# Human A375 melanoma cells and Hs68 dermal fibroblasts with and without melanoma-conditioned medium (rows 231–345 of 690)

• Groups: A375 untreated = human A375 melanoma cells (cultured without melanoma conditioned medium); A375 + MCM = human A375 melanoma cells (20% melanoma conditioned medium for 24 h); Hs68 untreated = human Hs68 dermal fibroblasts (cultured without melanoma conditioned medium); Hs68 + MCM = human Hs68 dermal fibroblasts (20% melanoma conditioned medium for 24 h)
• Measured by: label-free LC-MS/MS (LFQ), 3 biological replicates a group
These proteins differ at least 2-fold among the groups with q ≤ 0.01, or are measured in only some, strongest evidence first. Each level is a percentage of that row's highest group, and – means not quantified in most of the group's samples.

Plasminogen activator inhibitor 1 (SERPINE1): A375 untreated = –, A375 + MCM = –, Hs68 untreated = 20, Hs68 + MCM = 100; Cytoplasmic aconitate hydratase (ACO1): A375 untreated = 24, A375 + MCM = 23, Hs68 untreated = 68, Hs68 + MCM = 100; Transgelin-2 (TAGLN2): A375 untreated = 27, A375 + MCM = 29, Hs68 untreated = 100, Hs68 + MCM = 89; Large ribosomal subunit protein uL14 (RPL23): A375 untreated = 100, A375 + MCM = 81, Hs68 untreated = 23, Hs68 + MCM = 32; Clathrin light chain B (CLTB): A375 untreated = 23, A375 + MCM = 16, Hs68 untreated = 100, Hs68 + MCM = 77; Hippocalcin-like protein 1 (HPCAL1): A375 untreated = 96, A375 + MCM = 100, Hs68 untreated = 11, Hs68 + MCM = 13; Sorting nexin-3 (SNX3): A375 untreated = 15, A375 + MCM = 14, Hs68 untreated = 100, Hs68 + MCM = 53; Chloride intracellular channel protein 1 (CLIC1): A375 untreated = 26, A375 + MCM = 26, Hs68 untreated = 96, Hs68 + MCM = 100; Prelamin-A/C (LMNA): A375 untreated = 87, A375 + MCM = 100, Hs68 untreated = 24, Hs68 + MCM = 37; Coronin-1C (CORO1C): A375 untreated = 23, A375 + MCM = 33, Hs68 untreated = 100, Hs68 + MCM = 78; Small ribosomal subunit protein eS24 (RPS24): A375 untreated = 100, A375 + MCM = 90, Hs68 untreated = 7, Hs68 + MCM = 36; Bifunctional 3'-phosphoadenosine 5'-phosphosulfate synthase 2 (PAPSS2): A375 untreated = 27, A375 + MCM = 26, Hs68 untreated = 100, Hs68 + MCM = 78; Putative RNA-binding protein Luc7-like 2 (LUC7L2/FMC1): A375 untreated = 100, A375 + MCM = 70, Hs68 untreated = –, Hs68 + MCM = 13; Coactosin-like protein (COTL1): A375 untreated = 28, A375 + MCM = 28, Hs68 untreated = 100, Hs68 + MCM = 90; Small ribosomal subunit protein eS6 (RPS6): A375 untreated = 100, A375 + MCM = 99, Hs68 untreated = 16, Hs68 + MCM = 42; Coatomer subunit delta (ARCN1): A375 untreated = 95, A375 + MCM = 100, Hs68 untreated = 23, Hs68 + MCM = 61; Large ribosomal subunit protein uL23 (RPL23A): A375 untreated = 98, A375 + MCM = 100, Hs68 untreated = 14, Hs68 + MCM = 19; Non-POU domain-containing octamer-binding protein (NONO): A375 untreated = 100, A375 + MCM = 96, Hs68 untreated = 32, Hs68 + MCM = 20; Heat shock protein 105 kDa (HSPH1): A375 untreated = 100, A375 + MCM = 98, Hs68 untreated = 27, Hs68 + MCM = 30; Actin-related protein 2 (ACTR2): A375 untreated = 31, A375 + MCM = 27, Hs68 untreated = 99, Hs68 + MCM = 100; Eukaryotic translation initiation factor 4 gamma 1 (EIF4G1): A375 untreated = 100, A375 + MCM = 92, Hs68 untreated = 14, Hs68 + MCM = 29; V-type proton ATPase subunit B, brain isoform (ATP6V1B2): A375 untreated = 27, A375 + MCM = 24, Hs68 untreated = 100, Hs68 + MCM = 97; Small ribosomal subunit protein uS17 (RPS11): A375 untreated = 100, A375 + MCM = 96, Hs68 untreated = 15, Hs68 + MCM = 12; Protein phosphatase 1 regulatory subunit 12A (PPP1R12A): A375 untreated = 72, A375 + MCM = 100, Hs68 untreated = –, Hs68 + MCM = 19; DNA fragmentation factor subunit alpha (DFFA): A375 untreated = 100, A375 + MCM = 85, Hs68 untreated = 19, Hs68 + MCM = 22.
Replication protein A 70 kDa DNA-binding subunit (RPA1): A375 untreated = 100, A375 + MCM = 86, Hs68 untreated = 21, Hs68 + MCM = 21; Eukaryotic peptide chain release factor GTP-binding subunit ERF3A (GSPT1/GSPT2): A375 untreated = 95, A375 + MCM = 100, Hs68 untreated = 21, Hs68 + MCM = 31; Actin-related protein 2/3 complex subunit 3 (ARPC3): A375 untreated = 27, A375 + MCM = 31, Hs68 untreated = 90, Hs68 + MCM = 100; Phosphoacetylglucosamine mutase (PGM3): A375 untreated = 20, A375 + MCM = 22, Hs68 untreated = 100, Hs68 + MCM = 75; Far upstream element-binding protein 1 (FUBP1): A375 untreated = 89, A375 + MCM = 100, Hs68 untreated = 32, Hs68 + MCM = 28; 1,4-alpha-glucan-branching enzyme (GBE1): A375 untreated = 31, A375 + MCM = 27, Hs68 untreated = 86, Hs68 + MCM = 100; Cytoskeleton-associated protein 4 (CKAP4): A375 untreated = 8, A375 + MCM = 11, Hs68 untreated = 100, Hs68 + MCM = 78; Eukaryotic translation initiation factor 3 subunit G (EIF3G): A375 untreated = 100, A375 + MCM = 85, Hs68 untreated = –, Hs68 + MCM = 19; Sterol carrier protein 2 (SCP2): A375 untreated = 26, A375 + MCM = 26, Hs68 untreated = 100, Hs68 + MCM = 79; Septin-11 (SEPTIN11): A375 untreated = 31, A375 + MCM = 27, Hs68 untreated = 100, Hs68 + MCM = 83; Large ribosomal subunit protein eL31 (RPL31): A375 untreated = 91, A375 + MCM = 100, Hs68 untreated = 21, Hs68 + MCM = 40; Copine-1 (CPNE1): A375 untreated = 25, A375 + MCM = 24, Hs68 untreated = 100, Hs68 + MCM = 68; Cathepsin D (CTSD): A375 untreated = 16, A375 + MCM = 17, Hs68 untreated = 98, Hs68 + MCM = 100; Xaa-Pro dipeptidase (PEPD): A375 untreated = 25, A375 + MCM = 24, Hs68 untreated = 92, Hs68 + MCM = 100; Annexin A7 (ANXA7): A375 untreated = 21, A375 + MCM = 23, Hs68 untreated = 100, Hs68 + MCM = 70; ATP synthase F(1) complex subunit beta, mitochondrial (ATP5F1B): A375 untreated = 4, A375 + MCM = 8, Hs68 untreated = 100, Hs68 + MCM = 45; Cytoplasmic dynein 1 intermediate chain 2 (DYNC1I2): A375 untreated = 24, A375 + MCM = 31, Hs68 untreated = 100, Hs68 + MCM = 85; Actin-related protein 2/3 complex subunit 4 (ARPC4): A375 untreated = 20, A375 + MCM = 21, Hs68 untreated = 100, Hs68 + MCM = 54; Serine-threonine kinase receptor-associated protein (STRAP): A375 untreated = 100, A375 + MCM = 92, Hs68 untreated = 21, Hs68 + MCM = 48; N-acetylneuraminate-9-phosphate synthase (NANS): A375 untreated = 31, A375 + MCM = 28, Hs68 untreated = 90, Hs68 + MCM = 100; Phosphatidylethanolamine-binding protein 1 (PEBP1): A375 untreated = 35, A375 + MCM = 31, Hs68 untreated = 100, Hs68 + MCM = 90; Nucleosome assembly protein 1-like 4 (NAP1L4): A375 untreated = 83, A375 + MCM = 100, Hs68 untreated = –, Hs68 + MCM = 17; Drebrin-like protein (DBNL): A375 untreated = 94, A375 + MCM = 100, Hs68 untreated = –, Hs68 + MCM = 18; Nucleobindin-1 (NUCB1): A375 untreated = 23, A375 + MCM = 24, Hs68 untreated = 100, Hs68 + MCM = 69; X-ray repair cross-complementing protein 6 (XRCC6): A375 untreated = 100, A375 + MCM = 100, Hs68 untreated = 30, Hs68 + MCM = 34.
S-phase kinase-associated protein 1 (SKP1): A375 untreated = 88, A375 + MCM = 100, Hs68 untreated = 26, Hs68 + MCM = 23; Multifunctional protein CAD (CAD): A375 untreated = 99, A375 + MCM = 100, Hs68 untreated = 26, Hs68 + MCM = 27; Adenylyl cyclase-associated protein 1 (CAP1): A375 untreated = 33, A375 + MCM = 35, Hs68 untreated = 97, Hs68 + MCM = 100; Beta-galactosidase (GLB1): A375 untreated = –, A375 + MCM = 17, Hs68 untreated = 78, Hs68 + MCM = 100; Peptidyl-prolyl cis-trans isomerase C (PPIC): A375 untreated = –, A375 + MCM = 15, Hs68 untreated = 86, Hs68 + MCM = 100; Aminoacyl tRNA synthase complex-interacting multifunctional protein 2 (AIMP2): A375 untreated = 72, A375 + MCM = 100, Hs68 untreated = 16, Hs68 + MCM = 28; Calumenin (CALU): A375 untreated = 100, A375 + MCM = 87, Hs68 untreated = 28, Hs68 + MCM = 64; Superoxide dismutase [Mn], mitochondrial (SOD2): A375 untreated = –, A375 + MCM = –, Hs68 untreated = 21, Hs68 + MCM = 100; 14-3-3 protein epsilon (YWHAE): A375 untreated = 100, A375 + MCM = 99, Hs68 untreated = 29, Hs68 + MCM = 39; Small ribosomal subunit protein eS25 (RPS25): A375 untreated = 100, A375 + MCM = 93, Hs68 untreated = 17, Hs68 + MCM = 23; Actin-related protein 2/3 complex subunit 1B (ARPC1B): A375 untreated = 33, A375 + MCM = 35, Hs68 untreated = 94, Hs68 + MCM = 100; Procollagen-lysine,2-oxoglutarate 5-dioxygenase 1 (PLOD1): A375 untreated = 29, A375 + MCM = 30, Hs68 untreated = 64, Hs68 + MCM = 100; Proliferating cell nuclear antigen (PCNA): A375 untreated = 100, A375 + MCM = 76, Hs68 untreated = 18, Hs68 + MCM = 17; Reticulon-4 (RTN4): A375 untreated = 29, A375 + MCM = 30, Hs68 untreated = 69, Hs68 + MCM = 100; Aldo-keto reductase family 1 member B1 (AKR1B1): A375 untreated = 32, A375 + MCM = 29, Hs68 untreated = 64, Hs68 + MCM = 100; Cytoplasmic dynein 1 heavy chain 1 (DYNC1H1): A375 untreated = 36, A375 + MCM = 34, Hs68 untreated = 99, Hs68 + MCM = 100; Pre-mRNA-processing factor 19 (PRPF19): A375 untreated = 100, A375 + MCM = 77, Hs68 untreated = –, Hs68 + MCM = 13; BolA-like protein 2 (BOLA2): A375 untreated = 100, A375 + MCM = 86, Hs68 untreated = 21, Hs68 + MCM = 34; Transcriptional activator protein Pur-alpha (PURA): A375 untreated = 100, A375 + MCM = 89, Hs68 untreated = 27, Hs68 + MCM = 48; Eukaryotic translation initiation factor 3 subunit C (EIF3C/EIF3CL): A375 untreated = 100, A375 + MCM = 99, Hs68 untreated = –, Hs68 + MCM = 23; UTP--glucose-1-phosphate uridylyltransferase (UGP2): A375 untreated = 31, A375 + MCM = 35, Hs68 untreated = 99, Hs68 + MCM = 100; Myosin light chain 1/3, skeletal muscle isoform (MYL1/MYL3): A375 untreated = 22, A375 + MCM = 21, Hs68 untreated = 96, Hs68 + MCM = 100; Mitogen-activated protein kinase 1 (MAPK1): A375 untreated = 35, A375 + MCM = 31, Hs68 untreated = 100, Hs68 + MCM = 90; Proteasome activator complex subunit 3 (PSME3): A375 untreated = 100, A375 + MCM = 77, Hs68 untreated = 24, Hs68 + MCM = 42; Ferritin light chain (FTL): A375 untreated = 16, A375 + MCM = 16, Hs68 untreated = 100, Hs68 + MCM = 46.
Pyruvate kinase PKM (PKM): A375 untreated = 39, A375 + MCM = 37, Hs68 untreated = 100, Hs68 + MCM = 97; Signal recognition particle 9 kDa protein (SRP9): A375 untreated = 100, A375 + MCM = 86, Hs68 untreated = 24, Hs68 + MCM = 29; Phosphoserine aminotransferase (PSAT1): A375 untreated = 34, A375 + MCM = 40, Hs68 untreated = 100, Hs68 + MCM = 95; UDP-N-acetylhexosamine pyrophosphorylase (UAP1): A375 untreated = 31, A375 + MCM = 32, Hs68 untreated = 69, Hs68 + MCM = 100; Sorcin (SRI): A375 untreated = 98, A375 + MCM = 100, Hs68 untreated = 36, Hs68 + MCM = 30; Large ribosomal subunit protein eL36 (RPL36): A375 untreated = 82, A375 + MCM = 100, Hs68 untreated = 25, Hs68 + MCM = 15; Src substrate cortactin (CTTN): A375 untreated = 100, A375 + MCM = 100, Hs68 untreated = 21, Hs68 + MCM = 39; UPF0696 protein C11orf68 (C11orf68): A375 untreated = 28, A375 + MCM = 23, Hs68 untreated = 62, Hs68 + MCM = 100; DNA-dependent protein kinase catalytic subunit (PRKDC): A375 untreated = 100, A375 + MCM = 98, Hs68 untreated = 38, Hs68 + MCM = 36; Exportin-2 (CSE1L): A375 untreated = 100, A375 + MCM = 91, Hs68 untreated = 36, Hs68 + MCM = 36; UDP-glucose 6-dehydrogenase (UGDH): A375 untreated = 31, A375 + MCM = 34, Hs68 untreated = 77, Hs68 + MCM = 100; Transportin-1 (TNPO1): A375 untreated = 89, A375 + MCM = 100, Hs68 untreated = 23, Hs68 + MCM = 40; Eukaryotic translation initiation factor 3 subunit D (EIF3D): A375 untreated = 100, A375 + MCM = 79, Hs68 untreated = –, Hs68 + MCM = 16; Trans-3-hydroxy-L-proline dehydratase (L3HYPDH): A375 untreated = 26, A375 + MCM = –, Hs68 untreated = 88, Hs68 + MCM = 100; Ubiquitin-conjugating enzyme E2 L3 (UBE2L3/UBE2L5): A375 untreated = 31, A375 + MCM = 33, Hs68 untreated = 100, Hs68 + MCM = 78; EH domain-containing protein 1 (EHD1): A375 untreated = 34, A375 + MCM = 32, Hs68 untreated = 92, Hs68 + MCM = 100; Nucleobindin-2 (NUCB2): A375 untreated = 20, A375 + MCM = 23, Hs68 untreated = 100, Hs68 + MCM = 80; RNA-binding protein FUS (FUS): A375 untreated = 99, A375 + MCM = 100, Hs68 untreated = 30, Hs68 + MCM = 34; Mitochondrial import receptor subunit TOM34 (TOMM34): A375 untreated = 100, A375 + MCM = 95, Hs68 untreated = –, Hs68 + MCM = 25; Septin-7 (SEPTIN7): A375 untreated = 37, A375 + MCM = 37, Hs68 untreated = 100, Hs68 + MCM = 88; A-kinase anchor protein 12 (AKAP12): A375 untreated = 100, A375 + MCM = 94, Hs68 untreated = 30, Hs68 + MCM = 31; Glutamate--cysteine ligase regulatory subunit (GCLM): A375 untreated = 24, A375 + MCM = –, Hs68 untreated = 59, Hs68 + MCM = 100; Guanine nucleotide-binding protein G(I)/G(S)/G(T) subunit beta-1 (GNB1/GNB2/GNB4): A375 untreated = 27, A375 + MCM = 44, Hs68 untreated = 93, Hs68 + MCM = 100; Heterogeneous nuclear ribonucleoprotein Q (SYNCRIP): A375 untreated = 100, A375 + MCM = 96, Hs68 untreated = 28, Hs68 + MCM = 57; Ras-related protein Rab-14 (RAB14): A375 untreated = 100, A375 + MCM = 98, Hs68 untreated = 44, Hs68 + MCM = 32.
Microtubule-associated protein RP/EB family member 1 (MAPRE1): A375 untreated = 100, A375 + MCM = 85, Hs68 untreated = –, Hs68 + MCM = 28; Protein S100-A4 (S100A4): A375 untreated = 34, A375 + MCM = 23, Hs68 untreated = 100, Hs68 + MCM = 97; Eukaryotic translation initiation factor 2 subunit 2 (EIF2S2): A375 untreated = 100, A375 + MCM = 97, Hs68 untreated = 25, Hs68 + MCM = 29; Thioredoxin domain-containing protein 5 (TXNDC5): A375 untreated = 33, A375 + MCM = 41, Hs68 untreated = 99, Hs68 + MCM = 100; Leucine--tRNA ligase, cytoplasmic (LARS1): A375 untreated = 100, A375 + MCM = 96, Hs68 untreated = 35, Hs68 + MCM = 46; LRP chaperone MESD (MESD): A375 untreated = 28, A375 + MCM = 30, Hs68 untreated = 100, Hs68 + MCM = 74; UBX domain-containing protein 1 (UBXN1): A375 untreated = 95, A375 + MCM = 100, Hs68 untreated = 30, Hs68 + MCM = 32; Prefoldin subunit 2 (PFDN2): A375 untreated = 93, A375 + MCM = 100, Hs68 untreated = 40, Hs68 + MCM = 30; NADP-dependent malic enzyme (ME1): A375 untreated = 20, A375 + MCM = 19, Hs68 untreated = 100, Hs68 + MCM = 97; ADP-ribosylation factor 1 (ARF1/ARF3): A375 untreated = 100, A375 + MCM = 99, Hs68 untreated = 33, Hs68 + MCM = 37; Signal transducer and activator of transcription 1-alpha/beta (STAT1): A375 untreated = 25, A375 + MCM = 27, Hs68 untreated = 80, Hs68 + MCM = 100; N(G),N(G)-dimethylarginine dimethylaminohydrolase 1 (DDAH1): A375 untreated = 16, A375 + MCM = –, Hs68 untreated = 100, Hs68 + MCM = 98; Sorting nexin-12 (SNX12): A375 untreated = 33, A375 + MCM = 32, Hs68 untreated = 87, Hs68 + MCM = 100; Protein S100-A11 (S100A11): A375 untreated = 35, A375 + MCM = 36, Hs68 untreated = 100, Hs68 + MCM = 100; Alpha-2-macroglobulin receptor-associated protein (LRPAP1): A375 untreated = 32, A375 + MCM = 29, Hs68 untreated = 100, Hs68 + MCM = 59.